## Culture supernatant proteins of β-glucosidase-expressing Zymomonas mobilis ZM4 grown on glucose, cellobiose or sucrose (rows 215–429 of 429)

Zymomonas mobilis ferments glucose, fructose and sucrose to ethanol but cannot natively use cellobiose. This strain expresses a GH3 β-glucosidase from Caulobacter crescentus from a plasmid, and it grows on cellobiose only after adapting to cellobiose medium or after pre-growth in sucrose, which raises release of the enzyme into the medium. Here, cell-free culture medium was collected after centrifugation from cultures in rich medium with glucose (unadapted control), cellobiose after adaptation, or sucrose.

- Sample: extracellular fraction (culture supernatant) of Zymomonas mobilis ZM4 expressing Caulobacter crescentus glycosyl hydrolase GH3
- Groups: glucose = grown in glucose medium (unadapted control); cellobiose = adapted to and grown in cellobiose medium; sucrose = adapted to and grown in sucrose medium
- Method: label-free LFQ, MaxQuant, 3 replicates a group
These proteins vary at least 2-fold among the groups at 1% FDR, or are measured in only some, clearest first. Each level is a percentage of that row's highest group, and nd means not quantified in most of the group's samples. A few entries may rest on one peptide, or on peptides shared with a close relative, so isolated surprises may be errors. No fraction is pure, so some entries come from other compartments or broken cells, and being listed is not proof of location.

| id | protein name | glucose | cellobiose | sucrose |
| --- | --- | --- | --- | --- |
| ZMO0114 | Glutamine amidotransferase of anthranilate synthase | 37 | 50 | 100 |
| ZMO0798 | RND efflux system, outer membrane lipoprotein, NodT family | 33 | 100 | 49 |
| ZMO0632 |  | 83 | 27 | 100 |
| ZMO1715 | Biopolymer transport protein ExbD/TolR | 56 | 100 | 40 |
| rplI | Large ribosomal subunit protein bL9 | 100 | 45 | 93 |
| ZMO0656 | Phosphoribosyltransferase | 100 | 43 | 50 |
| rplA | Large ribosomal subunit protein uL1 | 100 | 43 | 79 |
| ileS | Isoleucine--tRNA ligase | 100 | 40 | 50 |
| ZMO0278 | 3'-5' exonuclease | 100 | 43 | 66 |
| ZMO1410 | Bacterioferritin | 100 | 93 | 44 |
| ZMO0748 | Cysteine synthase | 43 | 100 | 62 |
| ZMO1140 | Acetolactate synthase small subunit | 100 | 39 | 72 |
| ZMO1095 | MazG family protein | 41 | 62 | 100 |
| ZMO0474 |  | 38 | 100 | 68 |
| purL | Phosphoribosylformylglycinamidine synthase subunit PurL | 100 | 41 | 49 |
| ZMO1424 |  | 45 | 100 | 49 |
| secB | Protein-export protein SecB | 64 | 33 | 100 |
| ZMO0572 | ABC transporter, conserved site | 39 | 100 | 47 |
| rph | Ribonuclease PH | 100 | 39 | 79 |
| ZMO0143 | ABC transporter related protein | 38 | 100 | 45 |
| ZMO1136 | Cytochrome-c peroxidase | 100 | 39 | 48 |
| ZMO0674 | Cupin domain-containing protein | 24 | 100 | 52 |
| rpsP | Small ribosomal subunit protein bS16 | 100 | 44 | 98 |
| rpmI | Large ribosomal subunit protein bL35 | 48 | 45 | 100 |
| acpP | Acyl carrier protein | 100 | 42 | 79 |
| argH | Argininosuccinate lyase | 100 | 62 | 40 |
| surE | 5'-nucleotidase SurE | 100 | 45 | 72 |
| purQ | Phosphoribosylformylglycinamidine synthase subunit PurQ | 100 | 44 | 68 |
| ZMO1086 | Glucanase | 100 | 76 | 32 |
| ZMO1171 | beta-N-acetylhexosaminidase | 40 | 100 | 82 |
| ZMO1015 | ABC-type transport auxiliary lipoprotein component domain-containing protein | 41 | 100 | 81 |
| ZMO0625 | Cobyrinic acid ac-diamide synthase | 37 | 100 | 54 |
| ZMO0610 | Flagellar basal-body rod protein FlgF | 71 | 30 | 100 |
| pdxA | 4-hydroxythreonine-4-phosphate dehydrogenase | 91 | 100 | 47 |
| ZMO0693 | OsmC family protein | 43 | 100 | 56 |
| glyA | Serine hydroxymethyltransferase | 100 | 41 | 76 |
| ZMO1233 | mannose-1-phosphate guanylyltransferase | 39 | 100 | 56 |
| ZMO0836 |  | 37 | 100 | 80 |
| ZMO1619 | GatB/YqeY domain-containing protein | 100 | 46 | 88 |
| ZMO1646 |  | 47 | 97 | 100 |
| ZMO0220 | Ferredoxin | 100 | 38 | 99 |
| aat | Leucyl/phenylalanyl-tRNA--protein transferase | 32 | 100 | 73 |
| ZMO1569 | Pyruvate formate-lyase-activating enzyme | 44 | 100 | 96 |
| ZMO1251 | DUF3617 family protein | 100 | 36 | 34 |
| ZMO0998 |  | 31 | 100 | 55 |
| ZMO1243 | Uncharacterized protein ZMO1243 | 33 | 100 | 82 |
| ZMO0778 | Acriflavin resistance protein | 41 | 100 | 55 |
| ZMO0756 | TPR repeat-containing protein | 100 | 47 | 54 |
| ZMOp33x015 |  | 43 | 100 | 80 |
| valS | Valine--tRNA ligase | 100 | 44 | 49 |
| ZMO1070 |  | 100 | 50 | 45 |
| ZMO1345 | Aminopeptidase N | 100 | 42 | 49 |
| ZMO0161 | MotA/TolQ/ExbB proton channel | 37 | 100 | 73 |
| ZMO1652 | 2-nitropropane dioxygenase NPD | 100 | 45 | 94 |
| murA | UDP-N-acetylglucosamine 1-carboxyvinyltransferase | 48 | 97 | 100 |
| ZMO0609 | Flagellar basal-body rod protein FlgG | 77 | 32 | 100 |
| ZMO1417 | DEAD/DEAH box helicase domain protein | 100 | 43 | 67 |
| ZMO0686 | Signal transduction protein | 100 | 36 | 32 |
| ZMO0441 | ATP12 ATPase | 42 | 100 | 79 |
| ZMOp32x009 |  | 41 | 100 | 66 |
| rpmA | Large ribosomal subunit protein bL27 | 100 | 48 | 86 |
| ZMO0027 |  | 100 | 47 | 64 |
| ZMO1895 | PfkB domain protein | 58 | 45 | 100 |
| ZMO0797 | Short-chain dehydrogenase/reductase SDR | 44 | 83 | 100 |
| ZMO1470 | Transglycosylase domain protein | 58 | 32 | 100 |
| ZMO0445 | SGNH hydrolase-type esterase domain-containing protein | 100 | 56 | 30 |
| ZMO1956 | DNA repair protein RecN | 39 | 100 | nd |
| ZMO1519 |  | 100 | 45 | 60 |
| ZMO0846 | Sodium/hydrogen exchanger | 43 | 100 | 50 |
| proS | Proline--tRNA ligase | 100 | 52 | 46 |
| ZMO0882 | Methyl-accepting chemotaxis sensory transducer | 37 | 100 | nd |
| purA | Adenylosuccinate synthetase | 100 | 46 | 77 |
| trpA | Tryptophan synthase alpha chain | 78 | 47 | 100 |
| serS | Serine--tRNA ligase | 100 | 47 | 54 |
| ZMO1549 | BolA family protein | 39 | 100 | 58 |
| rpmB | Large ribosomal subunit protein bL28 | 100 | 38 | 88 |
| ZMO0468 |  | 71 | 47 | 100 |
| rpmC | Large ribosomal subunit protein uL29 | 92 | 45 | 100 |
| ZMO0779 | Efflux transporter, RND family, MFP subunit | 46 | 100 | 46 |
| ZMO0602 | OmpA/MotB domain protein | 100 | 58 | 47 |
| ZMO0709 |  | 100 | 47 | 51 |
| ZMO0889 | Aldose 1-epimerase | 37 | 42 | 100 |
| ZMO0125 | Cys-tRNA(Pro)/Cys-tRNA(Cys) deacylase | 100 | 46 | 78 |
| rpsG | Small ribosomal subunit protein uS7 | 82 | 49 | 100 |
| ZMO0486 | FAS1-like dehydratase domain-containing protein | 48 | 100 | 79 |
| ZMO0903 |  | 49 | 100 | 46 |
| ZMO1025 | Anaerobic ribonucleoside-triphosphate reductase | 89 | 43 | 100 |
| ZMO1300 | Uncharacterized protein | 64 | 46 | 100 |
| ZMO1589 | TIR protein | 62 | 36 | 100 |
| ZMO0587 | Orotidine 5'-phosphate decarboxylase | 100 | 49 | 67 |
| ZMO1404 | RNA polymerase, sigma-24 subunit, ECF subfamily | 46 | 95 | 100 |
| ZMO2017 | Capsule biosynthesis phosphatase | 100 | 48 | 59 |
| ZMO0026 | Sel1 domain protein repeat-containing protein | 100 | nd | 39 |
| ZMO1420 |  | 96 | 49 | 100 |
| ZMO0970 | Purine nucleoside permease | 100 | 44 | 41 |
| ZMO1124 | Two component, sigma54 specific, transcriptional regulator, Fis family | 44 | 100 | 75 |
| ZMO0488 | Lipoprotein | 100 | 32 | nd |
| ZMO1351 | Carboxymethylenebutenolidase | 100 | 40 | 53 |
| hisD | Histidinol dehydrogenase | 100 | 48 | 73 |
| ZMO0092 | Uncharacterized protein | 43 | 100 | 76 |
| aspS | Aspartate--tRNA(Asp/Asn) ligase | 100 | 48 | 76 |
| ZMO0669 |  | 42 | 100 | 67 |
| ZMO1019 | Deoxyhypusine synthase-like protein | 100 | 48 | 59 |
| ZMO0867 | Hopanoid-associated sugar epimerase | 43 | 100 | 90 |
| ZMO0787 | Glucose-methanol-choline oxidoreductase | 100 | 47 | 80 |
| ZMO0179 | fructose-bisphosphate aldolase | 51 | 100 | 47 |
| greA | Transcription elongation factor GreA | 100 | 49 | 59 |
| ZMO1107 | Transcriptional regulator, AsnC family | 100 | 46 | 81 |
| ZMO1698 |  | 100 | 69 | 42 |
| ZMO0703 | Acyl-peptide hydrolase | 100 | 41 | 68 |
| rplO | Large ribosomal subunit protein uL15 | 100 | 48 | 80 |
| ZMO0675 | Transcriptional regulator, LysR family | 43 | 100 | 64 |
| ZMO1651 | phosphoenolpyruvate--protein phosphotransferase | 40 | 100 | 49 |
| ZMO1118 | Glutathione S-transferase domain protein | 46 | 93 | 100 |
| aroB | 3-dehydroquinate synthase | 100 | 47 | 55 |
| ZMO0794 | Prolyl oligopeptidase | 100 | 39 | 40 |
| ZMO0682 | CRISPR-associated protein, Csy1 family | 47 | 100 | 43 |
| ZMO0786 | Membrane bound FAD containing D-sorbitol dehydrogenase | 100 | 47 | 89 |
| ZMO1242 | Uncharacterized protein ZMO1242 | 43 | 100 | nd |
| ZMO0573 | Glutaredoxin, GrxB family | 35 | 73 | 100 |
| ZMO0843 |  | 100 | 45 | 58 |
| ZMO1389 | Cytochrome c biogenesis protein transmembrane region | 41 | 100 | nd |
| rimM | Ribosome maturation factor RimM | 100 | 44 | 59 |
| ZMO0285 | RND efflux system, outer membrane lipoprotein, NodT family | 37 | 100 | 67 |
| ZMO1081 | CobQ/CobB/MinD/ParA nucleotide binding domain-containing protein | 85 | 41 | 100 |
| ZMO0190 | Transcriptional regulator, RpiR family | 54 | 100 | 34 |
| ZMO0103 | Beta-lactamase | 100 | 49 | 94 |
| ZMO1490 | Outer membrane protein beta-barrel domain-containing protein | 42 | 55 | 100 |
| ZMO0853 | Peptidyl-prolyl cis-trans isomerase | 100 | 37 | 44 |
| coaX | Type III pantothenate kinase | 35 | 100 | 50 |
| ZMO1116 | Glutamate synthase, small subunit | 86 | 49 | 100 |
| ZMO1229 |  | 100 | 47 | 58 |
| phoC | Acid phosphatase | 100 | 43 | 51 |
| ZMO1369 | Agmatine deiminase | 100 | 49 | 66 |
| ZMO0861 |  | 41 | 100 | 48 |
| ZMO1561 | Short-chain dehydrogenase/reductase SDR | 42 | 100 | 73 |
| ZMO0692 |  | 55 | 100 | 47 |
| plsX | Phosphate acyltransferase | 100 | 50 | 67 |
| ZMO0419 | Phospholipid/glycerol acyltransferase | 52 | 100 | 43 |
| argG | Argininosuccinate synthase | 100 | 50 | 46 |
| ZMO0499 | Penicillin-binding protein, 1A family | 100 | 45 | 63 |
| ZMO1869 | Ribonuclease I-like protein | 100 | 42 | 54 |
| rpsO | Small ribosomal subunit protein uS15 | 100 | 49 | 88 |
| ZMO1667 | Carboxyl-terminal protease | 100 | 44 | 49 |
| ZMO1604 | Phosphodiesterase I | 100 | 59 | 40 |
| lpd | Dihydrolipoyl dehydrogenase | 91 | 42 | 100 |
| rpoH | RNA polymerase sigma factor RpoH | 57 | 100 | 48 |
| ZMO0671 |  | 45 | 100 | 63 |
| ZMO0072 | NHL repeat-containing protein | 68 | 100 | 49 |
| ZMO0537 |  | 40 | 100 | 43 |
| ZMOp33x002 |  | 43 | 100 | 95 |
| uvrB | UvrABC system protein B | 46 | 100 | 85 |
| ZMO1609 | Uncharacterized protein | 50 | 100 | 46 |
| ZMO1750 | Proteinase inhibitor I42 chagasin domain-containing protein | 62 | 41 | 100 |
| ZMO0713 | Ppx/GppA phosphatase | 46 | 100 | 69 |
| ZMO0776 | Methyltransferase type 12 | 59 | 49 | 100 |
| cysH | Phosphoadenosine 5'-phosphosulfate reductase | 62 | 100 | 48 |
| ZMO1099 | Double-strand break repair protein AddB | 44 | 100 | 50 |
| ZMO1653 | Aspartokinase | 100 | 50 | 70 |
| ZMO1760 | Extracellular ligand-binding receptor | 100 | 46 | 95 |
| ZMO1690 | Chaperone DnaJ domain protein | 47 | 100 | 60 |
| ligA | DNA ligase | 48 | 100 | 63 |
| ZMO1089 | serine-type D-Ala-D-Ala carboxypeptidase | 100 | 60 | 50 |
| ZMO0668 | ATP synthase F(0) sector subunit c | 91 | 100 | 39 |
| ZMO1779 | Antibiotic biosynthesis monooxygenase | 41 | 100 | 97 |
| ZMO0612 | Basal-body rod modification protein FlgD | 91 | 44 | 100 |
| lysA | Diaminopimelate decarboxylase | 100 | 49 | 63 |
| ZMO1554 | Ribosomal RNA small subunit methyltransferase E | 100 | 43 | 68 |
| ZMO1927 | Signal peptide peptidase SppA, 67K type | 100 | 83 | 48 |
| ZMO0759 |  | 42 | 100 | 95 |
| ZMO1602 | Acyl-CoA:diacylglycerol acyltransferase | 45 | 100 | 40 |
| ZMO0426 | SufBD protein | 100 | 75 | 49 |
| ZMO0624 |  | 41 | 100 | 61 |
| ZMO1291 | Peptidase S10 serine carboxypeptidase | 100 | 42 | 43 |
| ZMO1612 | Toluene tolerance family protein | 100 | 47 | 42 |
| ZMO0863 |  | 100 | 46 | 55 |
| ZMO1890 | Mitochondrial processing peptidase-like protein | 93 | 49 | 100 |
| ZMO1655 | Antioxidant, AhpC/TSA family protein | 100 | 44 | 59 |
| ZMO0113 | aminodeoxychorismate synthase | 52 | 46 | 100 |
| phoD | Alkaline phosphatase PhoD | 100 | 47 | 46 |
| ZMO0965 | Efflux pump membrane protein | 48 | 100 | 68 |
| ZMO0443 | Ribonucleoside-diphosphate reductase subunit beta | 59 | 100 | 49 |
| ZMO1934 | N-6 DNA methylase | 100 | 76 | 49 |
| ZMO0189 | L-serine dehydratase | 68 | 100 | 39 |
| ZMO0589 |  | 46 | 100 | 60 |
| ZMO0626 | RNA polymerase, sigma 28 subunit, FliA/WhiG | 49 | 70 | 100 |
| ZMO0037 | PTS IIA-like nitrogen-regulatory protein PtsN | 47 | 100 | 78 |
| ZMO1323 | histidine kinase | 52 | 100 | 49 |
| ZMO1016 | Mammalian cell entry related domain protein | 41 | 100 | nd |
| ZMO1364 | Coproporphyrinogen-III oxidase | 50 | 82 | 100 |
| rpsR | Small ribosomal subunit protein bS18 | 72 | 100 | 42 |
| ZMO0085 | Methyl-accepting chemotaxis sensory transducer | 53 | 100 | 45 |
| ZMO1301 | WavE lipopolysaccharide synthesis | 80 | 100 | 43 |
| kup | Probable potassium transport system protein Kup | 49 | 100 | 69 |
| ZMO1541 | Ferrous iron transport protein B | 48 | 100 | 44 |
| ZMO1683 | L-asparaginase, type II | 100 | 47 | 75 |
| ZMO0951 | coproporphyrinogen oxidase | 49 | 100 | 80 |
| ZMO1422 | Peptidase M16 domain protein | 100 | 48 | 69 |
| ZMO1957 | Glycosyl transferase group 1 | 49 | 100 | 59 |
| ZMO0921 | Uncharacterized protein | 100 | 46 | 55 |
| miaB | tRNA-2-methylthio-N(6)-dimethylallyladenosine synthase | 54 | 47 | 100 |
| ZMO1967 | beta-lactamase | 100 | 49 | 47 |
| ZMO0162 | Protein TolR | 51 | 100 | 50 |
| ZMO0655 | adenosine deaminase | 100 | 51 | 49 |
| ZMO1254 | Redoxin domain protein | 100 | nd | 47 |
| ZMO0131 | Metallophosphoesterase | 100 | 51 | 50 |
| ZMO0411 |  | 55 | 100 | 48 |
| ZMO0039 |  | 48 | nd | 100 |
| ZMO0604 | Flagellin domain protein | 61 | 48 | 100 |
| ZMO0166 |  | 48 | 100 | 71 |
| rsmA | Ribosomal RNA small subunit methyltransferase A | 49 | 100 | 95 |
| ZMO2031 |  | 91 | nd | 100 |
| ZMOp36x009 |  | nd | nd | 100 |
| ZMO0031 | TonB-dependent receptor | 100 | nd | nd |
| ZMO1062 | TonB C-terminal domain-containing protein | nd | 100 | nd |